## Leaf proteome of date palm (Phoenix dactylifera) under simulated summer and winter climates, with and without drought [1-239 of 479]

Young date palms were grown for seven weeks in climate chambers that simulated the Saudi Arabian summer (noon temperatures near 40 °C, longer days, very dry air) or winter (noon near 25 °C, shorter days). Within each climate, some plants were well watered and others had irrigation withdrawn, and leaves were sampled at the point of severe soil water deficit. Date palm is a desert-adapted species and an isoprene emitter, and isoprene is thought to help protect the photosynthetic machinery under heat and oxidative stress.

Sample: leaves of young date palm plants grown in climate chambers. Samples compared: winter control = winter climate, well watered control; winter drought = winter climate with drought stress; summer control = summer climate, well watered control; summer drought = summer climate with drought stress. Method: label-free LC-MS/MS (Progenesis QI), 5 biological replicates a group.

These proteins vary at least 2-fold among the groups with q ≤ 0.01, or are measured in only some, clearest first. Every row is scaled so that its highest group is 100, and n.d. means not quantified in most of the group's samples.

ribulose bisphosphate carboxylase/oxygenase activase 2, chloroplastic-like isoform X1 (XP_008801601.1): winter control = 4, winter drought = 4, summer control = 51, summer drought = 100; heat shock protein 83 (XP_008801780.1): winter control = 5, winter drought = 4, summer control = 47, summer drought = 100; heat shock protein 83-like (XP_008797179.1): winter control = 4, winter drought = 6, summer control = 45, summer drought = 100; ABC transporter F family member 1-like isoform X2 (XP_008789541.1): winter control = 93, winter drought = 100, summer control = 4, summer drought = 3; 18.1 kDa class I heat shock protein-like (XP_008778972.1): winter control = 3, winter drought = 4, summer control = 30, summer drought = 100; small heat shock protein, chloroplastic (XP_008811876.1): winter control = 3, winter drought = 3, summer control = 45, summer drought = 100; probable mediator of RNA polymerase II transcription subunit 37c (XP_008812036.1): winter control = 6, winter drought = 7, summer control = 26, summer drought = 100; ATP-dependent zinc metalloprotease FTSH 6, chloroplastic-like (XP_008802626.1): winter control = 9, winter drought = 9, summer control = 34, summer drought = 100; small heat shock protein, chloroplastic-like isoform X1 (XP_008777641.1): winter control = 15, winter drought = 11, summer control = 66, summer drought = 100; 17.3 kDa class II heat shock protein-like (XP_008793269.1): winter control = 12, winter drought = 12, summer control = 82, summer drought = 100; 22.0 kDa class IV heat shock protein-like (XP_008781973.1): winter control = 5, winter drought = 4, summer control = 40, summer drought = 100; ATP-dependent 6-phosphofructokinase 3-like isoform X1 (XP_008794084.1): winter control = 4, winter drought = 3, summer control = 3, summer drought = 100; uncharacterized protein LOC103705917 (XP_008788049.1): winter control = 82, winter drought = 100, summer control = 21, summer drought = 5; 70 kDa peptidyl-prolyl isomerase-like isoform X1 (XP_008778812.1): winter control = 6, winter drought = 6, summer control = 18, summer drought = 100; 17.4 kDa class III heat shock protein (XP_008803401.1): winter control = 7, winter drought = 10, summer control = 100, summer drought = 99; uncharacterized N-acetyltransferase p20-like (XP_008804727.1): winter control = 90, winter drought = 100, summer control = 12, summer drought = 7; LOW QUALITY PROTEIN: fasciclin-like arabinogalactan protein 7 (XP_017696154.1): winter control = 48, winter drought = 100, summer control = 18, summer drought = 5; probable mediator of RNA polymerase II transcription subunit 37c (XP_008802766.1): winter control = 10, winter drought = 18, summer control = 56, summer drought = 100; putative G3BP-like protein (XP_008796383.1): winter control = 70, winter drought = 100, summer control = 33, summer drought = 2.
18.1 kDa class I heat shock protein-like (XP_008785453.1): winter control = 8, winter drought = 13, summer control = 36, summer drought = 100; 70 kDa peptidyl-prolyl isomerase-like (XP_008794657.1): winter control = 19, winter drought = 22, summer control = 58, summer drought = 100; non-specific phospholipase C1 (XP_008802791.1): winter control = 100, winter drought = 78, summer control = 12, summer drought = 7; NHL repeat-containing protein 2 isoform X2 (XP_008808704.1): winter control = 6, winter drought = 6, summer control = 8, summer drought = 100; heat shock cognate 70 kDa protein 2-like (XP_008784528.1): winter control = 97, winter drought = 100, summer control = 26, summer drought = 7; uncharacterized protein LOC103714554 isoform X1 (XP_008800060.1): winter control = 4, winter drought = 21, summer control = 53, summer drought = 100; protochlorophyllide reductase-like (XP_008809390.1): winter control = 6, winter drought = 14, summer control = 47, summer drought = 100; cysteine proteinase inhibitor A-like (XP_008788566.1): winter control = 100, winter drought = 91, summer control = 24, summer drought = 6; 60S ribosomal protein L18a-like (XP_008796386.1): winter control = 100, winter drought = 69, summer control = n.d., summer drought = 5; vacuolar-processing enzyme (XP_008797891.1): winter control = 100, winter drought = 89, summer control = 25, summer drought = 18; beta-adaptin-like protein C (XP_008789499.1): winter control = 50, winter drought = 100, summer control = 5, summer drought = 8; 17.1 kDa class II heat shock protein-like (XP_008808923.1): winter control = 18, winter drought = 17, summer control = 100, summer drought = 97; E3 ubiquitin-protein ligase RING1-like (XP_008803049.1): winter control = 80, winter drought = 100, summer control = 9, summer drought = 12; probable zinc metallopeptidase EGY3, chloroplastic (XP_008785731.1): winter control = 24, winter drought = 24, summer control = 80, summer drought = 100; cell division cycle protein 48 homolog (XP_008784494.1): winter control = 76, winter drought = 100, summer control = 11, summer drought = 22; eukaryotic translation initiation factor 3 subunit A-like (XP_008784544.1): winter control = 100, winter drought = 77, summer control = 7, summer drought = 10; plasma membrane ATPase 4-like isoform X2 (XP_008789658.1): winter control = 100, winter drought = 55, summer control = 4, summer drought = n.d.; FAM10 family protein At4g22670 (XP_008783578.1): winter control = 21, winter drought = 25, summer control = 59, summer drought = 100; glycine-rich RNA-binding protein GRP2A-like (XP_008785687.1): winter control = 100, winter drought = 94, summer control = 39, summer drought = 16.
calcyclin-binding protein-like (XP_008811258.1): winter control = 16, winter drought = 18, summer control = 46, summer drought = 100; chaperone protein ClpB1-like (XP_008804619.1): winter control = 10, winter drought = 18, summer control = 85, summer drought = 100; histone H2B.11-like (XP_008807740.1): winter control = 75, winter drought = 100, summer control = 25, summer drought = 4; ATP-dependent zinc metalloprotease FTSH 7, chloroplastic (XP_008785415.1): winter control = 100, winter drought = 45, summer control = 7, summer drought = 8; sorting nexin 1 isoform X1 (XP_008806101.1): winter control = 51, winter drought = 100, summer control = 9, summer drought = 6; macrophage migration inhibitory factor homolog (XP_008776280.1): winter control = 13, winter drought = 18, summer control = 23, summer drought = 100; heat shock 70 kDa protein 8 isoform X1 (XP_008810145.1): winter control = 20, winter drought = 23, summer control = 69, summer drought = 100; oxygen-evolving enhancer protein 2, chloroplastic-like (XP_008793536.1): winter control = 35, winter drought = 23, summer control = 82, summer drought = 100; 26.5 kDa heat shock protein, mitochondrial (XP_008792025.1): winter control = 9, winter drought = 8, summer control = 48, summer drought = 100; 18.1 kDa class I heat shock protein-like (XP_008782319.1): winter control = 7, winter drought = 6, summer control = 20, summer drought = 100; nicotinamidase 2-like (XP_008777423.1): winter control = 23, winter drought = 26, summer control = 63, summer drought = 100; ruBisCO large subunit-binding protein subunit beta, chloroplastic-like (XP_008803228.1): winter control = 16, winter drought = 19, summer control = 47, summer drought = 100; activator of 90 kDa heat shock protein ATPase homolog 1 (XP_008791864.1): winter control = 20, winter drought = 26, summer control = 56, summer drought = 100; heat shock 70 kDa protein-like (XP_008794364.1): winter control = 5, winter drought = 8, summer control = 14, summer drought = 100; elongation factor 1-delta 1-like (XP_008795642.1): winter control = 67, winter drought = 100, summer control = 23, summer drought = 8; delta-1-pyrroline-5-carboxylate synthase-like isoform X2 (XP_008777668.1): winter control = 13, winter drought = 15, summer control = 41, summer drought = 100; protein RETICULATA-RELATED 1, chloroplastic-like (XP_008808156.1): winter control = 100, winter drought = 62, summer control = 40, summer drought = 10; S-adenosylmethionine synthase 1 (XP_008800644.1): winter control = 100, winter drought = 37, summer control = 6, summer drought = 5; leucoanthocyanidin dioxygenase-like (XP_008776918.1): winter control = 60, winter drought = 100, summer control = 14, summer drought = 12.
serine carboxypeptidase 1-like (XP_008794935.1): winter control = 100, winter drought = 75, summer control = 15, summer drought = 10; acyltransferase-like protein At1g54570, chloroplastic isoform X1 (XP_008799292.1): winter control = 85, winter drought = 100, summer control = 25, summer drought = 16; oxalate--CoA ligase (XP_008806875.1): winter control = 100, winter drought = 83, summer control = 34, summer drought = 17; LOW QUALITY PROTEIN: protease Do-like 7 (XP_008782560.2): winter control = 95, winter drought = 100, summer control = 17, summer drought = 17; protein HEAT-STRESS-ASSOCIATED 32 (XP_008813774.1): winter control = 16, winter drought = 6, summer control = 100, summer drought = 95; eukaryotic initiation factor 4A-15-like (XP_008782542.1): winter control = 90, winter drought = 100, summer control = 28, summer drought = 13; calcyclin-binding protein-like (XP_008792997.1): winter control = 17, winter drought = 14, summer control = 49, summer drought = 100; methanol O-anthraniloyltransferase-like (XP_008809020.1): winter control = 68, winter drought = 100, summer control = 9, summer drought = 9; VAMP-like protein YKT61 (XP_008785824.1): winter control = 7, winter drought = 11, summer control = 19, summer drought = 100; IAA-amino acid hydrolase ILR1-like 3 (XP_008798874.1): winter control = 100, winter drought = 89, summer control = 51, summer drought = 17; chaperone protein ClpB1 (XP_008810663.1): winter control = 9, winter drought = 6, summer control = 88, summer drought = 100; uncharacterized protein LOC103724202, partial (XP_008813615.1): winter control = 100, winter drought = 89, summer control = 19, summer drought = 7; probable Xaa-Pro aminopeptidase P isoform X1 (XP_008802675.1): winter control = 100, winter drought = 65, summer control = 25, summer drought = 15; 60S acidic ribosomal protein P1-like (XP_008775292.1): winter control = 80, winter drought = 100, summer control = 57, summer drought = 13; protein THYLAKOID FORMATION1, chloroplastic-like (XP_008800358.1): winter control = 100, winter drought = 93, summer control = 19, summer drought = 16; ruBisCO large subunit-binding protein subunit beta, chloroplastic (XP_008809220.1): winter control = 8, winter drought = 9, summer control = 44, summer drought = 100; cytochrome P450 71A1-like isoform X1 (XP_008781238.1): winter control = 100, winter drought = 16, summer control = 4, summer drought = 5; protein TRI1-like (XP_008776796.1): winter control = 12, winter drought = 31, summer control = 100, summer drought = 73; probable galactinol--sucrose galactosyltransferase 2 (XP_008778078.1): winter control = 80, winter drought = 100, summer control = 6, summer drought = 14.
chorismate mutase 3, chloroplastic (XP_008780978.1): winter control = 73, winter drought = 100, summer control = 16, summer drought = 18; protein CutA 1, chloroplastic-like (XP_008795180.1): winter control = 27, winter drought = 26, summer control = 90, summer drought = 100; non-specific lipid-transfer protein 1-like (XP_008798551.1): winter control = 6, winter drought = 5, summer control = 17, summer drought = 100; isoflavone reductase-like protein (XP_008795939.1): winter control = 28, winter drought = 20, summer control = 100, summer drought = 82; 22.0 kDa class IV heat shock protein-like (XP_008781974.1): winter control = 18, winter drought = 20, summer control = 52, summer drought = 100; diphosphomevalonate decarboxylase MVD2-like (XP_008788072.1): winter control = 76, winter drought = 100, summer control = 24, summer drought = 13; probable protein phosphatase 2C 62 (XP_008782121.1): winter control = 27, winter drought = 30, summer control = 67, summer drought = 100; DEAD-box ATP-dependent RNA helicase 53-like (XP_008805257.1): winter control = 100, winter drought = 39, summer control = 12, summer drought = 13; heat shock cognate 70 kDa protein 2-like (XP_008802761.1): winter control = 100, winter drought = 84, summer control = 28, summer drought = 25; uncharacterized protein LOC103705955 isoform X1 (XP_008788092.1): winter control = 100, winter drought = 84, summer control = 8, summer drought = 47; putative cis-zeatin O-glucosyltransferase (XP_008806810.1): winter control = 44, winter drought = 100, summer control = 21, summer drought = 10; chalcone synthase 1 (XP_008797107.1): winter control = 68, winter drought = 100, summer control = 8, summer drought = 13; uncharacterized protein LOC103719037 (XP_008806317.1): winter control = 84, winter drought = 100, summer control = 20, summer drought = 11; protein transport protein SEC13 homolog B-like (XP_017699611.1): winter control = 67, winter drought = 100, summer control = 13, summer drought = 10; cell division cycle protein 48 homolog (XP_008789550.1): winter control = 95, winter drought = 100, summer control = 24, summer drought = 18; serine/threonine-protein phosphatase BSL1 homolog (XP_008795124.1): winter control = 100, winter drought = 79, summer control = 13, summer drought = 9; NADH dehydrogenase [ubiquinone] 1 beta subcomplex subunit 7 (XP_008805047.1): winter control = 100, winter drought = 60, summer control = 28, summer drought = 8; sulfite oxidase-like (XP_008775307.1): winter control = 28, winter drought = 23, summer control = 53, summer drought = 100; uncharacterized protein LOC103720192 isoform X1 (XP_008808014.1): winter control = 100, winter drought = 85, summer control = 38, summer drought = 15.
zeaxanthin 7,8(7',8')-cleavage dioxygenase, chromoplastic (XP_008797955.1): winter control = 22, winter drought = 15, summer control = 100, summer drought = 93; transmembrane 9 superfamily member 7-like (XP_008793236.1): winter control = 88, winter drought = 100, summer control = 18, summer drought = 10; glycine-rich RNA-binding protein GRP1A-like (XP_008790382.1): winter control = 100, winter drought = 100, summer control = 61, summer drought = 31; perakine reductase-like (XP_008813527.1): winter control = 49, winter drought = 100, summer control = 15, summer drought = 12; probable mitochondrial-processing peptidase subunit beta, mitochondrial (XP_008792725.1): winter control = 98, winter drought = 100, summer control = 37, summer drought = 31; ruBisCO large subunit-binding protein subunit beta, chloroplastic (XP_008804418.1): winter control = 14, winter drought = 18, summer control = 45, summer drought = 100; cysteine proteinase 1-like (XP_008775280.1): winter control = 100, winter drought = 80, summer control = 34, summer drought = 22; eukaryotic translation initiation factor 3 subunit H-like (XP_008813506.1): winter control = 21, winter drought = 23, summer control = 52, summer drought = 100; 40S ribosomal protein S6 (XP_008804777.1): winter control = 100, winter drought = 79, summer control = 34, summer drought = 30; tricetin 3',4',5'-O-trimethyltransferase (XP_008788729.1): winter control = 35, winter drought = 100, summer control = 13, summer drought = 14; GDSL esterase/lipase At1g28570-like, partial (XP_008812182.1): winter control = 100, winter drought = 87, summer control = 52, summer drought = 24; villin-3-like (XP_008790943.1): winter control = 49, winter drought = 100, summer control = 8, summer drought = 11; 60S ribosomal protein L13a-2-like (XP_008805147.1): winter control = 100, winter drought = 98, summer control = 40, summer drought = 17; 60S ribosomal protein L19-3 (XP_008795778.1): winter control = 100, winter drought = 90, summer control = 12, summer drought = 24; superoxide dismutase (XP_008813737.1): winter control = 21, winter drought = 23, summer control = 90, summer drought = 100; 1,4-alpha-glucan-branching enzyme 3, chloroplastic/amyloplastic isoform X1 (XP_008780879.1): winter control = 100, winter drought = 90, summer control = 16, summer drought = 14; protein C2-DOMAIN ABA-RELATED 4-like (XP_008804356.1): winter control = 31, winter drought = 32, summer control = 77, summer drought = 100; ruBisCO large subunit-binding protein subunit beta, chloroplastic-like isoform X1 (XP_008813151.1): winter control = 29, winter drought = 27, summer control = 51, summer drought = 100; histone H3.2 (XP_008777421.1): winter control = 24, winter drought = 20, summer control = 28, summer drought = 100.
pathogen-related protein-like (XP_008786540.1): winter control = 39, winter drought = 100, summer control = 13, summer drought = 12; photosystem II 10 kDa polypeptide, chloroplastic-like (XP_008804718.1): winter control = 26, winter drought = 28, summer control = 93, summer drought = 100; chaperonin CPN60-2, mitochondrial (XP_008810807.1): winter control = 35, winter drought = 28, summer control = 70, summer drought = 100; ruBisCO large subunit-binding protein subunit alpha-like (XP_008789558.1): winter control = 29, winter drought = 30, summer control = 59, summer drought = 100; protein SLOW GREEN 1, chloroplastic (XP_008809016.1): winter control = 97, winter drought = 100, summer control = 42, summer drought = 24; 60S ribosomal protein L6-like (XP_008800660.1): winter control = 100, winter drought = 94, summer control = 56, summer drought = 23; cytochrome P450 71A1-like (XP_008793722.2): winter control = 25, winter drought = 27, summer control = 92, summer drought = 100; 16.9 kDa class I heat shock protein 2-like (XP_008812379.1): winter control = 14, winter drought = 10, summer control = 37, summer drought = 100; 3-hydroxyisobutyryl-CoA hydrolase-like protein 5 (XP_008798297.1): winter control = 52, winter drought = 100, summer control = 15, summer drought = 18; glycine-rich RNA-binding protein 4, mitochondrial-like (XP_008793683.1): winter control = 100, winter drought = 70, summer control = 13, summer drought = 60; probable inactive purple acid phosphatase 29 (XP_008775948.1): winter control = 96, winter drought = 100, summer control = 59, summer drought = 24; NADH--cytochrome b5 reductase 1-like (XP_008807351.1): winter control = 94, winter drought = 100, summer control = 43, summer drought = 18; probable inorganic phosphate transporter 1-8 (XP_017701293.1): winter control = 100, winter drought = 87, summer control = 35, summer drought = 21; alanine--tRNA ligase-like (XP_008810668.1): winter control = 100, winter drought = 91, summer control = 48, summer drought = 18; GEM-like protein 5 (XP_008791068.1): winter control = 20, winter drought = 17, summer control = 40, summer drought = 100; NADH dehydrogenase [ubiquinone] 1 alpha subcomplex subunit 6 (XP_008775040.1): winter control = 15, winter drought = 26, summer control = 45, summer drought = 100; 16.0 kDa heat shock protein, peroxisomal (XP_008803899.1): winter control = 20, winter drought = 32, summer control = 100, summer drought = 82; oxygen-evolving enhancer protein 3-1, chloroplastic-like isoform X2 (XP_008776116.1): winter control = 35, winter drought = 18, summer control = 74, summer drought = 100; ruBisCO large subunit-binding protein subunit alpha (XP_008800531.1): winter control = 27, winter drought = 27, summer control = 51, summer drought = 100.
universal stress protein PHOS34-like isoform X1 (XP_008800823.1): winter control = 97, winter drought = 100, summer control = 14, summer drought = 19; flavonoid 3'-monooxygenase-like (XP_008794133.1): winter control = 100, winter drought = 100, summer control = 18, summer drought = 24; probable aldo-keto reductase 1 (XP_008812552.1): winter control = 70, winter drought = 12, summer control = 100, summer drought = 100; putative quinone-oxidoreductase homolog, chloroplastic (XP_008792935.1): winter control = 49, winter drought = 100, summer control = 14, summer drought = 13; dynamin-2A-like isoform X1 (XP_008788765.1): winter control = 19, winter drought = 39, summer control = 12, summer drought = 100; uncharacterized protein At4g14342, partial (XP_008780815.2): winter control = 88, winter drought = 100, summer control = 88, summer drought = 14; alpha-terpineol synthase, chloroplastic-like, partial (XP_008779509.1): winter control = 33, winter drought = 23, summer control = 100, summer drought = 72; long chain acyl-CoA synthetase 9, chloroplastic-like isoform X1 (XP_008781486.1): winter control = 20, winter drought = 26, summer control = 29, summer drought = 100; glutathionyl-hydroquinone reductase YqjG-like isoform X1 (XP_008784390.1): winter control = 61, winter drought = 100, summer control = 38, summer drought = 15; ADP,ATP carrier protein 1, mitochondrial-like (XP_008795699.1): winter control = 100, winter drought = 75, summer control = 14, summer drought = 44; bifunctional L-3-cyanoalanine synthase/cysteine synthase 2, mitochondrial (XP_008801328.1): winter control = 22, winter drought = 24, summer control = 39, summer drought = 100; NADH dehydrogenase [ubiquinone] 1 alpha subcomplex subunit 9, mitochondrial (XP_008789505.1): winter control = 95, winter drought = 100, summer control = 50, summer drought = 15; probable acyl-activating enzyme 18, peroxisomal isoform X1 (XP_008789114.1): winter control = 51, winter drought = 100, summer control = 26, summer drought = 14; serine/threonine-protein phosphatase BSL3 isoform X1 (XP_008787776.1): winter control = 100, winter drought = 67, summer control = 15, summer drought = 12; 1-aminocyclopropane-1-carboxylate oxidase homolog 1-like, partial (XP_008779114.2): winter control = 100, winter drought = 82, summer control = 24, summer drought = 14; heat shock cognate 70 kDa protein 2-like (XP_008776656.1): winter control = 31, winter drought = 29, summer control = 58, summer drought = 100; clathrin light chain 2-like (XP_008802347.1): winter control = 92, winter drought = 100, summer control = 41, summer drought = 20; cysteine synthase (XP_008796758.1): winter control = 11, winter drought = 55, summer control = 100, summer drought = 71; ATP-dependent zinc metalloprotease FTSH 8, mitochondrial-like (XP_008784613.1): winter control = 100, winter drought = 71, summer control = 23, summer drought = 20.
ankyrin repeat domain-containing protein EMB506, chloroplastic (XP_008793828.1): winter control = 39, winter drought = 32, summer control = 51, summer drought = 100; ammonium transporter 3 member 1-like (XP_008781508.1): winter control = 100, winter drought = 92, summer control = 43, summer drought = 11; bifunctional epoxide hydrolase 2-like isoform X1 (XP_008784770.1): winter control = 100, winter drought = 58, summer control = 25, summer drought = 15; LOW QUALITY PROTEIN: probable nucleoredoxin 1 (XP_008792848.1): winter control = 31, winter drought = 31, summer control = 65, summer drought = 100; uncharacterized protein Os08g0359500-like (XP_008780776.1): winter control = 25, winter drought = 22, summer control = 56, summer drought = 100; protein CutA 1, chloroplastic (XP_008782190.1): winter control = 16, winter drought = 17, summer control = 69, summer drought = 100; protein disulfide isomerase-like 1-4 (XP_008791533.1): winter control = 32, winter drought = 36, summer control = 50, summer drought = 100; 10 kDa chaperonin-like (XP_008786859.1): winter control = 31, winter drought = 33, summer control = 62, summer drought = 100; 4-coumarate--CoA ligase-like 5 isoform X2 (XP_008787716.1): winter control = 100, winter drought = 98, summer control = 56, summer drought = 25; naringenin,2-oxoglutarate 3-dioxygenase-like (XP_008777191.1): winter control = 81, winter drought = 100, summer control = 25, summer drought = 24; 60S ribosomal protein L3-2 (XP_008793927.1): winter control = 31, winter drought = 37, summer control = 61, summer drought = 100; probable LRR receptor-like serine/threonine-protein kinase At5g10290 isoform X1 (XP_008802195.1): winter control = 73, winter drought = 100, summer control = 67, summer drought = 17; 60S ribosomal protein L7a-1 (XP_008790737.1): winter control = 100, winter drought = 78, summer control = 19, summer drought = n.d.; carbamoyl-phosphate synthase large chain, chloroplastic-like (XP_008775915.1): winter control = 36, winter drought = 35, summer control = 63, summer drought = 100; 70 kDa peptidyl-prolyl isomerase-like (XP_008792944.1): winter control = 32, winter drought = 39, summer control = 61, summer drought = 100; 14-3-3-like protein (XP_008801147.1): winter control = 21, winter drought = 28, summer control = 46, summer drought = 100; protein CURVATURE THYLAKOID 1A, chloroplastic-like (XP_008801145.1): winter control = 41, winter drought = 34, summer control = 61, summer drought = 100; adenosine kinase 2-like (XP_008791576.1): winter control = 88, winter drought = 100, summer control = 35, summer drought = 25; dehydrogenase/reductase SDR family member 13-like isoform X1 (XP_008780016.1): winter control = 15, winter drought = 32, summer control = 90, summer drought = 100.
universal stress protein PHOS32 (XP_008791855.1): winter control = 32, winter drought = 20, summer control = 58, summer drought = 100; glycine-rich RNA-binding protein 4, mitochondrial-like (XP_008794650.1): winter control = 90, winter drought = 100, summer control = 47, summer drought = 26; clathrin light chain 2-like (XP_008778291.1): winter control = 87, winter drought = 100, summer control = 46, summer drought = 26; glutathione S-transferase F10-like (XP_008813666.1): winter control = 51, winter drought = 100, summer control = 33, summer drought = 21; pheophorbide a oxygenase, chloroplastic (XP_008812326.1): winter control = 22, winter drought = 49, summer control = 50, summer drought = 100; uncharacterized protein LOC103698260 (XP_008778475.1): winter control = 14, winter drought = 28, summer control = 100, summer drought = 37; sm-like protein LSM4 (XP_008789882.1): winter control = 29, winter drought = 28, summer control = 52, summer drought = 100; jasmonic acid-amido synthetase JAR1-like (XP_008800141.1): winter control = 100, winter drought = 83, summer control = 36, summer drought = 17; protein DJ-1 homolog D (XP_008804207.1): winter control = 40, winter drought = 34, summer control = 95, summer drought = 100; folylpolyglutamate synthase isoform X2 (XP_008803144.1): winter control = 100, winter drought = 99, summer control = 57, summer drought = 18; ABC transporter C family member 14-like (XP_008812600.1): winter control = 100, winter drought = 93, summer control = 29, summer drought = 27; actin-2 (XP_008809027.1): winter control = 100, winter drought = 23, summer control = 77, summer drought = 15; 14-3-3 protein 6-like (XP_008805904.1): winter control = 39, winter drought = 33, summer control = 100, summer drought = 86; RNA-binding protein FUS-like isoform X1 (XP_017699302.1): winter control = 90, winter drought = 100, summer control = 42, summer drought = 20; ATP sulfurylase 1, chloroplastic-like (XP_008808023.1): winter control = 100, winter drought = 77, summer control = 19, summer drought = 30; probable inactive ATP-dependent zinc metalloprotease FTSHI 2, chloroplastic (XP_008807051.1): winter control = 32, winter drought = 17, summer control = 20, summer drought = 100; uncharacterized protein LOC103707776 (XP_008790633.1): winter control = 36, winter drought = 43, summer control = 89, summer drought = 100; proteasome activator subunit 4-like isoform X1 (XP_017699918.1): winter control = 91, winter drought = 100, summer control = 34, summer drought = 33; beta-hexosaminidase 1-like isoform X1 (XP_008788991.1): winter control = 33, winter drought = 34, summer control = 69, summer drought = 100.
acyl-coenzyme A oxidase 3, peroxisomal-like (XP_008784451.1): winter control = 57, winter drought = 100, summer control = 15, summer drought = 15; pyruvate kinase isozyme G, chloroplastic-like (XP_017697371.1): winter control = 100, winter drought = 77, summer control = 33, summer drought = 27; serine hydroxymethyltransferase 4 (XP_008803685.1): winter control = 100, winter drought = 93, summer control = 71, summer drought = 34; rho GTPase-activating protein 5-like isoform X1 (XP_008787611.1): winter control = 53, winter drought = 25, summer control = 30, summer drought = 100; crocetin glucosyltransferase 2-like isoform X1 (XP_008788243.1): winter control = 28, winter drought = 18, summer control = 63, summer drought = 100; heat shock protein 90-6, mitochondrial (XP_008800616.1): winter control = 35, winter drought = 33, summer control = 51, summer drought = 100; uncharacterized protein LOC103720295 isoform X1 (XP_008808159.1): winter control = 77, winter drought = 100, summer control = 63, summer drought = 23; 1-(5-phosphoribosyl)-5-[(5-phosphoribosylamino)methylideneamino] imidazole-4-carboxamide isomerase, chloroplastic, partial (XP_008777855.2): winter control = 83, winter drought = 100, summer control = 29, summer drought = 15; beta-glucosidase 4, partial (XP_008788338.1): winter control = 100, winter drought = 96, summer control = 43, summer drought = 47; V-type proton ATPase 16 kDa proteolipid subunit (XP_008781499.1): winter control = 100, winter drought = 95, summer control = 74, summer drought = 32; 6-phosphogluconate dehydrogenase, decarboxylating 1, chloroplastic-like (XP_008811378.1): winter control = 100, winter drought = 78, summer control = 25, summer drought = 27; monocopper oxidase-like protein SKU5 (XP_008809034.1): winter control = 72, winter drought = 100, summer control = 29, summer drought = 25; luminal-binding protein 5 (XP_008796727.1): winter control = 43, winter drought = 44, summer control = 58, summer drought = 100; 60S ribosomal protein L5-like (XP_008791818.1): winter control = 100, winter drought = 92, summer control = 61, summer drought = 34; probable 2-carboxy-D-arabinitol-1-phosphatase (XP_008783144.1): winter control = 30, winter drought = 28, summer control = 46, summer drought = 100; photosystem I reaction center subunit XI, chloroplastic (XP_008813507.1): winter control = 33, winter drought = 27, summer control = 53, summer drought = 100; 20 kDa chaperonin, chloroplastic-like isoform X1 (XP_008782902.1): winter control = 41, winter drought = 37, summer control = 96, summer drought = 100; allene oxide cyclase 4, chloroplastic-like (XP_008792377.1): winter control = 26, winter drought = 38, summer control = 58, summer drought = 100; cysteine proteinase 1-like (XP_008775532.1): winter control = 100, winter drought = 85, summer control = 39, summer drought = 41.
adenosylhomocysteinase-like (XP_008776857.1): winter control = 73, winter drought = 100, summer control = 34, summer drought = 24; probable chalcone--flavonone isomerase 3 (XP_008809461.1): winter control = 64, winter drought = 100, summer control = 28, summer drought = 25; thioredoxin-1-like (XP_008810456.1): winter control = 36, winter drought = 38, summer control = 100, summer drought = 67; bifunctional aspartokinase/homoserine dehydrogenase 1, chloroplastic-like isoform X1 (XP_008801921.1): winter control = 91, winter drought = 100, summer control = 32, summer drought = 48; protein DJ-1 homolog B-like (XP_008783896.1): winter control = 35, winter drought = 39, summer control = 73, summer drought = 100; nucleoid-associated protein At2g24020, chloroplastic-like (XP_008795203.1): winter control = 100, winter drought = 65, summer control = 33, summer drought = 21; stearoyl-[acyl-carrier-protein] 9-desaturase, chloroplastic (XP_008794663.2): winter control = 37, winter drought = 29, summer control = 70, summer drought = 100; enolase 1, chloroplastic (XP_008782057.1): winter control = 79, winter drought = 100, summer control = 30, summer drought = 28; LOW QUALITY PROTEIN: uncharacterized protein LOC103704859 (XP_008786557.1): winter control = 47, winter drought = 44, summer control = 73, summer drought = 100; dihydroflavonol-4-reductase (XP_008797532.1): winter control = 69, winter drought = 100, summer control = 25, summer drought = 17; UBP1-associated protein 2A-like (XP_008805340.1): winter control = 93, winter drought = 100, summer control = 30, summer drought = 35; probable UDP-arabinopyranose mutase 2 (XP_017700223.1): winter control = 100, winter drought = 89, summer control = 28, summer drought = 65; probable aquaporin PIP2-6 (XP_017701332.1): winter control = 43, winter drought = 36, summer control = 100, summer drought = 88; chaperonin CPN60-like 2, mitochondrial isoform X2 (XP_008807997.1): winter control = 35, winter drought = 40, summer control = 71, summer drought = 100; 60S ribosomal protein L7-2-like (XP_008781795.1): winter control = 100, winter drought = 68, summer control = 39, summer drought = 23; cysteine synthase-like (XP_008791277.1): winter control = 36, winter drought = 37, summer control = 87, summer drought = 100; dihydropyrimidinase-like (XP_008786827.1): winter control = 39, winter drought = 41, summer control = 75, summer drought = 100; protein DETOXIFICATION 41 (XP_017697412.1): winter control = 100, winter drought = 96, summer control = 33, summer drought = 30; pectinesterase-like (XP_008795768.1): winter control = 23, winter drought = 26, summer control = 26, summer drought = 100.
peptidyl-prolyl cis-trans isomerase FKBP19, chloroplastic isoform X1 (XP_008797137.1): winter control = 40, winter drought = 45, summer control = 78, summer drought = 100; 2-methylene-furan-3-one reductase (XP_008801828.1): winter control = 48, winter drought = 41, summer control = 96, summer drought = 100; protein FLX-like 3 (XP_017697752.1): winter control = 100, winter drought = 88, summer control = 32, summer drought = 31; RWD domain-containing protein 1-like (XP_017699737.1): winter control = 90, winter drought = 100, summer control = 36, summer drought = 27; ascorbate-specific transmembrane electron transporter 2-like (XP_008794188.1): winter control = 51, winter drought = 39, summer control = 100, summer drought = 93; transcription factor Pur-alpha 1-like (XP_008782766.1): winter control = 19, winter drought = 100, summer control = n.d., summer drought = n.d.; hsp70-Hsp90 organizing protein-like (XP_008791693.1): winter control = 38, winter drought = 41, summer control = 62, summer drought = 100; U2 small nuclear ribonucleoprotein A'-like (XP_008801183.1): winter control = 100, winter drought = 46, summer control = 40, summer drought = 23; cinnamoyl-CoA reductase 1-like isoform X1 (XP_008790954.1): winter control = 30, winter drought = 29, summer control = 100, summer drought = 74; serine-threonine kinase receptor-associated protein-like (XP_008792113.1): winter control = 96, winter drought = 100, summer control = 54, summer drought = 31; ribosome-binding factor PSRP1, chloroplastic (XP_008783579.2): winter control = 36, winter drought = 34, summer control = 77, summer drought = 100.

Small heat shock proteins of several classes, HSP83 (the plant HSP90) and Rubisco activase reach their highest levels in summer-drought leaves. Some are already raised in well-watered summer leaves, and a few are about equal in the two summer groups. Several proteins peak instead under winter climate, among them a cysteine proteinase inhibitor, vacuolar-processing enzyme and a 60S ribosomal protein. Summer and winter regimes differ in day length and humidity as well as temperature, so climate effects cannot be pinned on heat alone.